Protein levels in cortical lysosome fractions from young sham, aged sham and aged brain-injured mice

Lysosomes were purified from the cerebral cortex on the operated side of mice. Some mice received a traumatic brain injury early in life and were then aged to 18 months. They are compared with age-matched sham-operated mice and with young sham-operated mice. Early-life brain injury is thought to predispose to neurodegeneration, and lysosomes are where sphingolipids and many disease-linked proteins are broken down.

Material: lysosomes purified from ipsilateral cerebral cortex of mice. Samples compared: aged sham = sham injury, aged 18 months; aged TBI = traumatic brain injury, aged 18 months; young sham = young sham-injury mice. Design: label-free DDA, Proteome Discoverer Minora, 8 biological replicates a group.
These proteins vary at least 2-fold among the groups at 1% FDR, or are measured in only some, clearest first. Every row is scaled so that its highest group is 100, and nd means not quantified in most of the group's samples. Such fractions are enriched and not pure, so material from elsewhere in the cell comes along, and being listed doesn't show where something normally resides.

Hapln2 (Hyaluronan and proteoglycan link protein 2): aged sham = 100, aged TBI = 88, young sham = 9; Dpysl3 (Dihydropyrimidinase-related protein 3): aged sham = 37, aged TBI = 42, young sham = 100; Cbr3 (Carbonyl reductase [NADPH] 3): aged sham = 37, aged TBI = 25, young sham = 100; Ggct (Gamma-glutamylcyclotransferase): aged sham = 17, aged TBI = 100, young sham = 16; Dpysl5 (Dihydropyrimidinase-related protein 5): aged sham = 42, aged TBI = 51, young sham = 100; Tubb2b (Tubulin beta-2B chain): aged sham = 41, aged TBI = 30, young sham = 100; Ube4a (Ubiquitin conjugation factor E4 A): aged sham = 27, aged TBI = 100, young sham = 75; Rras2 (Ras-related protein R-Ras2): aged sham = 55, aged TBI = 45, young sham = 100; Tpp1 (Tripeptidyl-peptidase 1): aged sham = 85, aged TBI = 100, young sham = 40; Psap (Prosaposin): aged sham = 100, aged TBI = 70, young sham = 48.

Hyaluronan and proteoglycan link protein 2 (Hapln2), a brain extracellular-matrix protein, is far higher in both aged groups than in young cortex. The lysosomal proteins prosaposin and tripeptidyl-peptidase 1 are also higher with age. Dihydropyrimidinase-related proteins 3 and 5 and tubulin beta-2B, which are tied to neurite growth, are highest in young mice; note that purified lysosome fractions still carry proteins from other compartments.